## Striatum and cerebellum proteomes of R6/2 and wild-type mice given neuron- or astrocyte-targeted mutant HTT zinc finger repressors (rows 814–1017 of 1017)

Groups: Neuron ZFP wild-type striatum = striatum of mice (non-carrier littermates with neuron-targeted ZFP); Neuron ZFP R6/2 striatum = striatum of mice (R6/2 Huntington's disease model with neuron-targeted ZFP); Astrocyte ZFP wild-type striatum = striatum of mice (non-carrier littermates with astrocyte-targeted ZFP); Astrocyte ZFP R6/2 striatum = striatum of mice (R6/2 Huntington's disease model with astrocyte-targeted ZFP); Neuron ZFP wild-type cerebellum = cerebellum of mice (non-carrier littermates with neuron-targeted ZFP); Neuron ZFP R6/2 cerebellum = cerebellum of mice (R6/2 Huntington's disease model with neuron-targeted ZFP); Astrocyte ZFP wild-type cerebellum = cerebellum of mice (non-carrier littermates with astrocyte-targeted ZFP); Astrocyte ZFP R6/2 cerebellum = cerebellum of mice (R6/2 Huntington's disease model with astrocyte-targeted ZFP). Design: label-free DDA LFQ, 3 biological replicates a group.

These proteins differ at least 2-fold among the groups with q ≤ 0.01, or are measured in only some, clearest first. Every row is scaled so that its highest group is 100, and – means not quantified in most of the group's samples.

| gene name | accession | protein | Neuron ZFP wild-type striatum | Neuron ZFP R6/2 striatum | Astrocyte ZFP wild-type striatum | Astrocyte ZFP R6/2 striatum | Neuron ZFP wild-type cerebellum | Neuron ZFP R6/2 cerebellum | Astrocyte ZFP wild-type cerebellum | Astrocyte ZFP R6/2 cerebellum |
| --- | --- | --- | --- | --- | --- | --- | --- | --- | --- | --- |
| Necab2 | Q91ZP9 | N-terminal EF-hand calcium-binding protein 2 | 74 | 38 | 100 | – | – | – | – | – |
| Pex5l | Q8C437 | PEX5-related protein | 50 | 70 | 62 | – | 55 | – | 100 | 41 |
| Gabra1 | P62812 | Gamma-aminobutyric acid receptor subunit alpha-1 | 72 | 92 | 100 | 75 | 53 | 97 | 48 | 68 |
| Tuba1b | P05213 | Tubulin alpha-1B chain | 98 | 98 | 100 | 90 | 74 | 41 | 73 | 63 |
| Kif5b | Q61768 | Kinesin-1 heavy chain | 41 | – | 56 | 79 | 100 | 56 | 100 | 66 |
| Apoe | P08226 | Apolipoprotein E | 100 | 47 | 91 | 64 | 92 | 72 | 67 | 100 |
| Atic | Q9CWJ9 | Bifunctional purine biosynthesis protein ATIC | 100 | 74 | 54 | 67 | 61 | 49 | 81 | 42 |
| Fkbp2 | P45878 | Peptidyl-prolyl cis-trans isomerase FKBP2 | 83 | 50 | 71 | – | 81 | 55 | 100 | 43 |
| Ckap4 | Q8BMK4 | Cytoskeleton-associated protein 4 | – | – | – | – | 100 | 43 | 48 | 49 |
| Arhgap32 | Q811P8 | Rho GTPase-activating protein 32 | 89 | 53 | 100 | 43 | – | – | – | – |
| Scfd1 | Q8BRF7 | Sec1 family domain-containing protein 1 | 100 | 65 | – | – | 37 | 64 | 67 | 63 |
| Cmas | Q99KK2 | N-acylneuraminate cytidylyltransferase | 61 | 96 | 42 | 91 | 59 | 71 | 48 | 100 |
| Dnaja2 | Q9QYJ0 | DnaJ homolog subfamily A member 2 | 87 | 85 | 98 | 72 | 100 | 67 | 77 | 48 |
| Pcbp2 | Q61990 | Poly(rC)-binding protein 2 | 56 | 48 | 48 | 48 | 94 | 100 | 83 | 74 |
| Psmd3 | P14685 | 26S proteasome non-ATPase regulatory subunit 3 | – | 46 | 42 | 41 | 75 | 100 | 58 | 89 |
| Ddah2 | Q99LD8 | Putative hydrolase DDAH2 | – | 44 | – | – | 93 | 100 | 85 | 76 |
| Rpl11 | Q9CXW4 | Large ribosomal subunit protein uL5 | 81 | 68 | 41 | 76 | 90 | 100 | 63 | 86 |
| Crkl | P47941 | Crk-like protein | 100 | 41 | – | – | 60 | 68 | 47 | 52 |
| Scamp5 | Q9JKD3 | Secretory carrier-associated membrane protein 5 | – | 99 | 87 | 100 | 75 | 84 | 42 | – |
| Fdps | Q920E5 | Farnesyl pyrophosphate synthase | – | 38 | 51 | – | 99 | – | 100 | 53 |
| Enpp6 | Q8BGN3 | Glycerophosphocholine cholinephosphodiesterase ENPP6 | 45 | 51 | 46 | 100 | 74 | 62 | 81 | 75 |
| Dctn2 | Q99KJ8 | Dynactin subunit 2 | 100 | 55 | 57 | 60 | 59 | 44 | 67 | 49 |
| Gabbr1 | Q9WV18 | Gamma-aminobutyric acid type B receptor subunit 1 | – | 33 | – | – | 52 | 100 | 44 | – |
| Psmd1 | Q3TXS7 | 26S proteasome non-ATPase regulatory subunit 1 | 100 | 75 | 64 | 86 | 44 | 48 | 50 | 76 |
| Fam171a2 | A2A699 | Protein FAM171A2 | 86 | 50 | 100 | 41 | – | – | – | – |
| Gls | D3Z7P3 | Glutaminase kidney isoform, mitochondrial | 49 | 76 | 71 | 82 | 91 | 60 | 100 | 62 |
| Gmps | Q3THK7 | GMP synthase [glutamine-hydrolyzing] | 64 | 42 | 67 | 84 | 74 | 53 | 100 | 73 |
| Vars1 | Q9Z1Q9 | Valine--tRNA ligase | 63 | 55 | 50 | 50 | 100 | 98 | 85 | 94 |
| Me3 | Q8BMF3 | NADP-dependent malic enzyme, mitochondrial | 100 | 54 | 95 | 67 | 42 | 40 | 42 | 56 |
| Ddx1 | Q91VR5 | ATP-dependent RNA helicase DDX1 | 71 | 65 | 42 | 74 | 75 | 89 | 100 | 89 |
| Mtdh | Q80WJ7 | Protein LYRIC | 77 | 79 | 85 | 100 | 64 | 78 | 39 | 93 |
| Letm1 | Q9Z2I0 | Mitochondrial proton/calcium exchanger protein | 85 | 97 | 72 | 100 | 49 | 54 | 74 | 73 |
| Ppa2 | Q91VM9 | Inorganic pyrophosphatase 2, mitochondrial | 100 | 62 | 46 | 56 | 49 | 55 | 99 | 57 |
| Ube2m | P61082 | NEDD8-conjugating enzyme Ubc12 | 100 | 62 | 62 | 67 | 63 | 53 | 75 | 41 |
| Ahsa1 | Q8BK64 | Activator of 90 kDa heat shock protein ATPase homolog 1 | – | 39 | 50 | 46 | 100 | 74 | 83 | 64 |
| Serpina3k | P07759 | Serine protease inhibitor A3K | 42 | – | 33 | – | 34 | – | 100 | – |
| Gprc5b | Q923Z0 | G-protein coupled receptor family C group 5 member B | 100 | 46 | 73 | 78 | 76 | 51 | 76 | 57 |
| Clu | Q06890 | Clusterin | 100 | – | – | – | 40 | – | 51 | 67 |
| Olfm1 | O88998 | Noelin | 81 | 55 | 100 | 57 | – | – | 34 | – |
| Slc4a1 | P04919 | Band 3 anion transport protein | – | – | – | – | 43 | – | 100 | 48 |
| Kcna2 | P63141 | Potassium voltage-gated channel subfamily A member 2 | 43 | 60 | 77 | 43 | 62 | 70 | 100 | 67 |
| Ddx3x/D1Pas1 | Q62167 | ATP-dependent RNA helicase DDX3X | 46 | 58 | 55 | 46 | 81 | 65 | 100 | 71 |
| Nudt3 | Q9JI46 | Diphosphoinositol polyphosphate phosphohydrolase 1 | – | – | 100 | – | 61 | 88 | 47 | 82 |
| Dlgap2 | Q8BJ42 | Disks large-associated protein 2 | 100 | 43 | – | – | – | – | – | – |
| Dynlrb1 | P62627 | Dynein light chain roadblock-type 1 | 80 | 51 | 46 | 56 | 68 | 76 | 100 | 53 |
| Ubqln2 | Q9QZM0 | Ubiquilin-2 | 46 | 53 | 64 | 50 | 76 | 76 | 95 | 100 |
| Ddx6 | P54823 | Probable ATP-dependent RNA helicase DDX6 | 55 | 55 | 44 | 57 | 69 | 78 | 50 | 100 |
| Actc1/Acta1 | P68033 | Actin, alpha cardiac muscle 1 | 86 | 100 | 71 | 80 | 60 | 45 | 75 | 44 |
| Clec2l | P0C7M9 | C-type lectin domain family 2 member L | 54 | – | – | 64 | 56 | 100 | 44 | – |
| Ube2v2 | Q9D2M8 | Ubiquitin-conjugating enzyme E2 variant 2 | 77 | 57 | 71 | 66 | 62 | 69 | 45 | 100 |
| Mt3 | P28184 | Metallothionein-3 | 59 | 74 | 100 | 55 | – | 80 | 41 | 64 |
| Tmem163 | Q8C996 | Transmembrane protein 163 | – | – | – | – | 48 | 100 | 41 | 64 |
| Ndufb10 | Q9DCS9 | NADH dehydrogenase [ubiquinone] 1 beta subcomplex subunit 10 | 47 | 54 | 78 | 86 | 100 | 53 | 70 | 65 |
| Trim28 | Q62318 | Transcription intermediary factor 1-beta | 58 | 58 | 41 | 72 | 68 | 100 | 55 | 91 |
| Psmd11 | Q8BG32 | 26S proteasome non-ATPase regulatory subunit 11 | 46 | 60 | 57 | 73 | 58 | 91 | 100 | 89 |
| Twf1 | Q91YR1 | Twinfilin-1 | – | 62 | 87 | 94 | 100 | 91 | 49 | 94 |
| Hcfc1 | Q61191 | Host cell factor 1 | 51 | 48 | – | 71 | 60 | 100 | 83 | 69 |
| Prp4k | Q61136 | Serine/threonine-protein kinase PRP4 homolog | – | – | – | – | 85 | 88 | 45 | 100 |
| Lingo1 | Q9D1T0 | Leucine-rich repeat and immunoglobulin-like domain-containing nogo receptor-interacting protein 1 | 100 | 57 | 78 | 46 | – | – | – | – |
| Psmb7 | P70195 | Proteasome subunit beta type-7 | 79 | 99 | – | 100 | 51 | 55 | 85 | 46 |
| Wdr13 | Q91V09 | WD repeat-containing protein 13 | 93 | 100 | 92 | 66 | 53 | – | 53 | 48 |
| Lrrc59 | Q922Q8 | Leucine-rich repeat-containing protein 59 | 100 | 50 | 42 | 47 | 71 | 59 | 62 | 57 |
| Prune1 | Q8BIW1 | Exopolyphosphatase PRUNE1 | 100 | – | – | – | 43 | 50 | 55 | 51 |
| Rufy3 | Q9D394 | Protein RUFY3 | 45 | 67 | 60 | 67 | 77 | 81 | 100 | 96 |
| Tpt1 | P63028 | Translationally-controlled tumor protein | – | 46 | – | – | 68 | 100 | 71 | 82 |
| Pafah1b1 | P63005 | Platelet-activating factor acetylhydrolase IB subunit beta | 43 | 74 | 66 | 62 | 84 | 73 | 56 | 100 |
| Exoc4 | O35382 | Exocyst complex component 4 | 100 | 71 | 59 | 76 | – | – | 45 | – |
| Rnpep | Q8VCT3 | Aminopeptidase B | 47 | 92 | 64 | 100 | 56 | 93 | 60 | 93 |
| Tbc1d10b | Q8BHL3 | TBC1 domain family member 10B | 100 | 66 | 87 | 89 | 55 | 49 | 56 | 61 |
| Bdh1 | Q80XN0 | D-beta-hydroxybutyrate dehydrogenase, mitochondrial | 89 | 76 | 49 | 55 | 100 | 61 | 65 | 54 |
| Pdk2 | Q9JK42 | [Pyruvate dehydrogenase (acetyl-transferring)] kinase isozyme 2, mitochondrial | – | – | 43 | – | 100 | 96 | 67 | 85 |
| Sf1 | Q64213 | Splicing factor 1 | – | – | – | – | 43 | 100 | 50 | 49 |
| Nono | Q99K48 | Non-POU domain-containing octamer-binding protein | 47 | 73 | 45 | 66 | 63 | 100 | 60 | 55 |
| Itpa | Q9D892 | Inosine triphosphate pyrophosphatase | 100 | 69 | 54 | – | 49 | 61 | 50 | 59 |
| Kif21a | Q9QXL2 | Kinesin-like protein KIF21A | 77 | 100 | 87 | 94 | 58 | 49 | 73 | 72 |
| Slc32a1 | O35633 | Vesicular inhibitory amino acid transporter | 69 | 58 | 64 | 55 | 59 | 100 | 44 | 64 |
| Mapk3 | Q63844 | Mitogen-activated protein kinase 3 | 93 | 76 | 66 | 100 | 53 | 48 | 74 | 62 |
| Acyp1 | P56376 | Acylphosphatase-1 | 100 | 45 | 59 | – | 97 | 87 | 73 | 47 |
| Gng12 | Q9DAS9 | Guanine nucleotide-binding protein G(I)/G(S)/G(O) subunit gamma-12 | – | 60 | 56 | 71 | 79 | 100 | 48 | 75 |
| U2af2 | P26369 | Splicing factor U2AF 65 kDa subunit | – | 81 | 47 | – | 85 | 90 | 96 | 100 |
| Hibch | Q8QZS1 | 3-hydroxyisobutyryl-CoA hydrolase, mitochondrial | 85 | 100 | 61 | 81 | 79 | 49 | 97 | 55 |
| Myh14 | Q6URW6 | Myosin-14 | 33 | – | – | 59 | 60 | 31 | 100 | 44 |
| Inpp4a | Q9EPW0 | Inositol polyphosphate-4-phosphatase type I A | 64 | 83 | 85 | 59 | 100 | 65 | 70 | 46 |
| Tubb4a | Q9D6F9 | Tubulin beta-4A chain | 55 | 72 | 100 | 66 | 65 | 48 | 86 | 81 |
| Arf1 | P84078 | ADP-ribosylation factor 1 | – | 54 | 100 | 72 | 72 | 83 | 41 | 84 |
| Scamp3 | O35609 | Secretory carrier-associated membrane protein 3 | – | 87 | 62 | 100 | 74 | 82 | 46 | 79 |
| Bclaf1 | Q8K019 | Bcl-2-associated transcription factor 1 | 50 | – | 62 | – | 57 | 100 | 56 | 58 |
| Ndufs5 | Q99LY9 | NADH dehydrogenase [ubiquinone] iron-sulfur protein 5 | 100 | 67 | 71 | 59 | 74 | 49 | 76 | 63 |
| Atp5mk | Q78IK2 | ATP synthase F(0) complex subunit k, mitochondrial | – | – | 48 | – | – | – | – | 100 |
| Cyrib | Q921M7 | CYFIP-related Rac1 interactor B | 90 | 100 | 98 | 96 | 49 | 52 | 76 | 75 |
| Synpr | Q8BGN8 | Synaptoporin | – | 60 | – | – | 46 | 80 | – | 100 |
| Cd9 | P40240 | CD9 antigen | – | 71 | – | 80 | – | – | 100 | 49 |
| Eif5a/Eif5a2 | P63242 | Eukaryotic translation initiation factor 5A-1 | 48 | 74 | 79 | 61 | 90 | 95 | 100 | 93 |
| Akap12 | Q9WTQ5 | A-kinase anchor protein 12 | – | – | – | – | 50 | 100 | 84 | 69 |
| Hnrnpdl | Q9Z130 | Heterogeneous nuclear ribonucleoprotein D-like | 74 | – | 69 | – | 73 | 74 | 100 | 49 |
| Gng2 | P63213 | Guanine nucleotide-binding protein G(I)/G(S)/G(O) subunit gamma-2 | 61 | 49 | 73 | – | 67 | 79 | – | 100 |
| Snrpd1 | P62315 | Small nuclear ribonucleoprotein Sm D1 | – | – | – | – | 56 | 100 | – | 67 |
| Dock9 | Q8BIK4 | Dedicator of cytokinesis protein 9 | – | – | – | – | 74 | 42 | 100 | 68 |
| Kctd16 | Q5DTY9 | BTB/POZ domain-containing protein KCTD16 | 100 | 84 | 96 | 60 | – | – | – | – |
| Icam5 | Q60625 | Intercellular adhesion molecule 5 | 100 | 68 | 91 | 63 | – | – | – | – |
| Gk | Q64516 | Glycerol kinase | 49 | 53 | – | – | 100 | 81 | 51 | 54 |
| Rab6a | P35279 | Ras-related protein Rab-6A | – | 62 | 64 | – | 71 | 88 | 43 | 100 |
| Chl1 | P70232 | Neural cell adhesion molecule L1-like protein | – | – | – | – | 76 | 79 | 47 | 100 |
| Ptn | P63089 | Pleiotrophin | 59 | 41 | 100 | 61 | – | – | – | – |
| Srsf4 | Q8VE97 | Serine/arginine-rich splicing factor 4 | – | 58 | – | – | 56 | 100 | 84 | – |
| Timm10 | P62073 | Mitochondrial import inner membrane translocase subunit Tim10 | 76 | 47 | 54 | – | 55 | – | – | 100 |
| Map1lc3b | Q9CQV6 | Microtubule-associated protein 1 light chain 3 beta | 100 | 71 | 61 | 59 | – | – | 71 | 58 |
| Prrc2a | Q7TSC1 | Protein PRRC2A | 50 | – | 100 | – | – | – | – | – |
| Syngr1 | O55100 | Synaptogyrin-1 | – | – | 65 | 79 | 52 | 100 | – | 61 |
| Vamp1 | Q62442 | Vesicle-associated membrane protein 1 | – | – | – | – | 64 | 79 | 50 | 100 |
| Dtd1 | Q9DD18 | D-aminoacyl-tRNA deacylase 1 | – | – | 100 | – | 56 | – | – | 67 |
| Shisa7 | Q8C3Q5 | Protein shisa-7 | 100 | 56 | 70 | – | – | – | – | – |
| Copb2 | O55029 | Coatomer subunit beta' | – | – | – | – | 71 | 100 | 57 | 58 |
| Armc1 | Q9D7A8 | Armadillo repeat-containing protein 1 | – | 59 | 53 | – | 53 | 100 | 48 | – |
| Sipa1l1 | Q8C0T5 | Signal-induced proliferation-associated 1-like protein 1 | 74 | 82 | 100 | 49 | – | – | – | – |
| Psmd13 | Q9WVJ2 | 26S proteasome non-ATPase regulatory subunit 13 | – | – | 44 | – | 80 | 80 | 75 | 100 |
| Arl8b | Q9CQW2 | ADP-ribosylation factor-like protein 8B | – | 52 | – | – | 100 | – | 82 | 82 |
| Cacnb1 | Q8R3Z5 | Voltage-dependent L-type calcium channel subunit beta-1 | 48 | – | 100 | – | – | – | – | – |
| Cacna1e | Q61290 | Voltage-dependent R-type calcium channel subunit alpha-1E | 100 | 66 | 77 | 56 | – | – | – | – |
| Epb41 | P48193 | Protein 4.1 | – | – | – | – | 84 | 97 | 63 | 100 |
| Pmpca | Q9DC61 | Mitochondrial-processing peptidase subunit alpha | 92 | 100 | – | – | 53 | – | 80 | – |
| Trim9 | Q8C7M3 | E3 ubiquitin-protein ligase TRIM9 | 49 | 75 | 100 | – | – | – | – | – |
| Psmc4 | P54775 | 26S proteasome regulatory subunit 6B | 64 | 65 | 82 | 100 | 52 | – | 75 | 70 |
| Gsto1 | O09131 | Glutathione S-transferase omega-1 | – | 84 | – | 61 | 100 | – | – | 64 |
| Elob | P62869 | Elongin-B | – | 55 | – | – | 87 | 100 | 69 | – |
| Smap1 | Q91VZ6 | Stromal membrane-associated protein 1 | 65 | 100 | 91 | 75 | 76 | – | 60 | 57 |
| Gas7 | Q60780 | Growth arrest-specific protein 7 | 100 | – | 74 | – | 73 | – | 48 | – |
| Bcl2l13 | P59017 | Bcl-2-like protein 13 | – | 89 | 99 | – | 79 | 100 | 54 | – |
| Psd | Q5DTT2 | PH and SEC7 domain-containing protein 1 | 53 | – | 100 | – | – | – | – | – |
| RO60 | O08848 | RNA-binding protein Ro60 | – | – | – | – | – | 53 | 100 | 63 |
| Cnbp | P53996 | CCHC-type zinc finger nucleic acid binding protein | 49 | 69 | 87 | – | – | 90 | 93 | 100 |
| Ap3s1 | Q9DCR2 | AP-3 complex subunit sigma-1 | 86 | 100 | 74 | 96 | 56 | – | 69 | – |
| Smpd3 | Q9JJY3 | Sphingomyelin phosphodiesterase 3 | 94 | 60 | 100 | – | – | – | – | – |
| Eif3l | Q8QZY1 | Eukaryotic translation initiation factor 3 subunit L | – | – | – | – | 93 | 61 | – | 100 |
| Mapk10 | Q61831 | Mitogen-activated protein kinase 10 | 100 | 59 | 59 | – | – | – | – | – |
| Snx3 | O70492 | Sorting nexin-3 | 55 | – | – | – | 59 | 100 | 69 | 61 |
| Rps6ka1 | P18653 | Ribosomal protein S6 kinase alpha-1 | – | – | – | – | 100 | 75 | 61 | 69 |
| Rap1b | Q99JI6 | Ras-related protein Rap-1b | – | 57 | 86 | – | – | 88 | – | 100 |
| Frrs1l | B1AXV0 | DOMON domain-containing protein FRRS1L | 75 | – | 57 | – | 80 | 100 | 64 | 90 |
| Q9D937 | Q9D937 | Uncharacterized protein C11orf98 homolog | – | – | – | – | 72 | 100 | – | 67 |
| Mpc1 | P63030 | Mitochondrial pyruvate carrier 1 | – | – | – | – | 56 | 83 | 67 | 100 |
| Rplp1 | P47955 | Large ribosomal subunit protein P1 | 58 | – | – | 100 | – | 61 | – | 83 |
| Kcnj10 | Q9JM63 | ATP-sensitive inward rectifier potassium channel 10 | – | – | – | – | 70 | – | 100 | – |
| Dao | P18894 | D-amino-acid oxidase | – | – | – | – | 100 | 76 | 64 | 59 |
| Tsn | Q62348 | Translin | – | – | – | – | 74 | 78 | – | 100 |
| Mal2 | Q8BI08 | Protein MAL2 | 71 | 66 | 100 | 78 | – | – | – | – |
| Rin1 | Q921Q7 | Ras and Rab interactor 1 | 96 | 61 | 100 | – | – | – | – | – |
| Cryab | P23927 | Alpha-crystallin B chain | 79 | – | 81 | – | 63 | – | 100 | – |
| Numbl | O08919 | Numb-like protein | 100 | 92 | 91 | 86 | – | – | – | – |
| Tbca | P48428 | Tubulin-specific chaperone A | 100 | – | 58 | – | 65 | – | 82 | – |
| Grin2b | Q01097 | Glutamate receptor ionotropic, NMDA 2B | 100 | 83 | 86 | 68 | – | – | – | – |
| Acot13 | Q9CQR4 | Acyl-coenzyme A thioesterase 13 | 75 | 53 | 100 | – | 64 | 62 | 78 | – |
| Vps26b | Q8C0E2 | Vacuolar protein sorting-associated protein 26B | – | 69 | 56 | 82 | 77 | 82 | 75 | 100 |
| Nrgn | P60761 | Neurogranin | 100 | 68 | 99 | 57 | – | – | – | – |
| Hsd17b12 | O70503 | Very-long-chain 3-oxoacyl-CoA reductase | – | 74 | – | – | 82 | 100 | – | 82 |
| Tbcb | Q9D1E6 | Tubulin-folding cofactor B | – | – | 95 | – | 80 | 100 | 69 | 67 |
| Tmx2 | Q9D710 | Thioredoxin-related transmembrane protein 2 | – | – | 56 | – | 74 | 89 | 100 | 63 |
| Agap2 | Q3UHD9 | Arf-GAP with GTPase, ANK repeat and PH domain-containing protein 2 | 97 | 91 | 100 | 90 | – | – | – | – |
| Epha4 | Q03137 | Ephrin type-A receptor 4 | 100 | 67 | 73 | 70 | – | – | – | – |
| Akap5 | D3YVF0 | A-kinase anchor protein 5 | 88 | 84 | 100 | 73 | – | – | – | – |
| Gabrb2/Gabrb1 | P63137 | Gamma-aminobutyric acid receptor subunit beta-2 | – | – | – | – | 60 | 87 | 91 | 100 |
| Cntfr | O88507 | Ciliary neurotrophic factor receptor subunit alpha | 67 | 80 | 76 | – | 75 | 100 | 72 | 94 |
| Eps8 | Q08509 | Epidermal growth factor receptor kinase substrate 8 | – | – | – | – | – | – | 100 | 86 |
| Actg1 | P63260 | Actin, cytoplasmic 2 | 100 | – | – | 78 | – | – | – | – |
| U2af1 | Q9D883 | Splicing factor U2AF 35 kDa subunit | – | 70 | 73 | – | 84 | 97 | 76 | 100 |
| Aldh1b1 | Q9CZS1 | Aldehyde dehydrogenase X, mitochondrial | 80 | 100 | 65 | 77 | – | – | – | – |
| Gpr37l1 | Q99JG2 | G-protein coupled receptor 37-like 1 | – | – | – | – | 100 | 77 | – | 74 |
| Dst | Q91ZU6 | Dystonin | 90 | – | – | – | 94 | 87 | 100 | 74 |
| Jpt1 | P97825 | Jupiter microtubule associated homolog 1 | 100 | – | 83 | 68 | – | – | – | – |
| Ptpmt1 | Q66GT5 | Phosphatidylglycerophosphatase and protein-tyrosine phosphatase 1 | – | – | – | – | 62 | – | – | 100 |
| Plcl2 | Q8K394 | Inactive phospholipase C-like protein 2 | 70 | 73 | 87 | 100 | – | – | – | – |
| Reep5 | Q60870 | Receptor expression-enhancing protein 5 | – | 77 | – | 92 | – | 74 | – | 100 |
| Th | P24529 | Tyrosine 3-monooxygenase | 78 | 78 | 100 | – | – | – | – | – |
| Ca4 | Q64444 | Carbonic anhydrase 4 | – | – | – | – | 100 | 78 | 89 | 80 |
| Cacng3 | Q9JJV5 | Voltage-dependent calcium channel gamma-3 subunit | 83 | 100 | 74 | – | – | – | – | – |
| Sh3bgrl3 | Q91VW3 | SH3 domain-binding glutamic acid-rich-like protein 3 | 100 | – | – | – | 81 | – | 94 | 67 |
| Smarca4 | Q3TKT4 | SWI/SNF-related matrix-associated actin-dependent regulator of chromatin subfamily A member 4 | – | – | – | – | – | 100 | – | 78 |
| H2bc18 | Q64525 | Histone H2B type 2-B | – | – | 72 | – | – | 100 | – | – |
| Fyn | P39688 | Tyrosine-protein kinase Fyn | – | – | – | – | 100 | 93 | – | 74 |
| Ttr | P07309 | Transthyretin | – | – | – | – | 73 | – | 75 | 100 |
| C3 | P01027 | Complement C3 | – | – | – | – | – | – | 86 | 100 |
| Kiaa1671 | Q8BRV5 | Uncharacterized protein KIAA1671 | 73 | 100 | 81 | – | – | – | – | – |
| Gabarapl1 | Q8R3R8 | Gamma-aminobutyric acid receptor-associated protein-like 1 | 77 | 100 | 94 | 94 | – | – | – | – |
| Akr1b8 | P45377 | Aldose reductase-related protein 2 | – | – | – | – | – | 81 | – | 100 |
| Ndufv3 | Q8BK30 | NADH dehydrogenase [ubiquinone] flavoprotein 3, mitochondrial | 83 | 100 | – | – | 82 | – | 87 | 76 |
| Srr | Q9QZX7 | Serine racemase | 100 | 100 | 88 | 87 | – | – | – | – |
| Bcr | Q6PAJ1 | Breakpoint cluster region protein | 100 | – | 96 | – | – | – | – | – |
| Rabep1 | O35551 | Rab GTPase-binding effector protein 1 | 100 | – | 88 | – | – | – | – | – |
| Gripap1 | Q8VD04 | GRIP1-associated protein 1 | – | – | – | – | 93 | – | 100 | – |
| Arpp19 | P56212 | cAMP-regulated phosphoprotein 19 | 96 | – | 100 | – | – | – | – | – |
| Grm5 | Q3UVX5 | Metabotropic glutamate receptor 5 | 100 | 95 | 91 | – | – | – | – | – |
| Coq6 | Q8R1S0 | Ubiquinone biosynthesis monooxygenase COQ6, mitochondrial | – | – | – | – | – | – | – | 100 |
| Pcp4l1 | Q6W8Q3 | Purkinje cell protein 4-like protein 1 | – | – | 100 | – | – | – | – | – |
| Arglu1 | Q3UL36 | Arginine and glutamate-rich protein 1 | – | – | – | – | – | – | – | 100 |
| Trir | Q9D735 | Telomerase RNA component interacting RNase | – | – | – | – | – | 100 | – | – |
| Snrpg | P62309 | Small nuclear ribonucleoprotein G | – | – | – | – | – | – | – | 100 |
| Bri3bp | Q8BXV2 | BRI3-binding protein | – | – | – | – | 100 | – | – | – |
| Opalin | Q7M750 | Opalin | – | – | 100 | – | – | – | – | – |
| Arhgdib | Q61599 | Rho GDP-dissociation inhibitor 2 | – | 100 | – | – | – | – | – | – |
| Scn4b | Q7M729 | Sodium channel regulatory subunit beta-4 | – | – | 100 | – | – | – | – | – |
| Prune2 | Q52KR3 | Protein prune homolog 2 | – | – | – | – | – | – | – | 100 |
| Gba1 | P17439 | Lysosomal acid glucosylceramidase | – | – | – | – | – | – | – | 100 |
| Prrt1 | O35449 | Proline-rich transmembrane protein 1 | 100 | – | – | – | – | – | – | – |
| Slc30a3 | P97441 | Probable proton-coupled zinc antiporter SLC30A3 | – | – | – | 100 | – | – | – | – |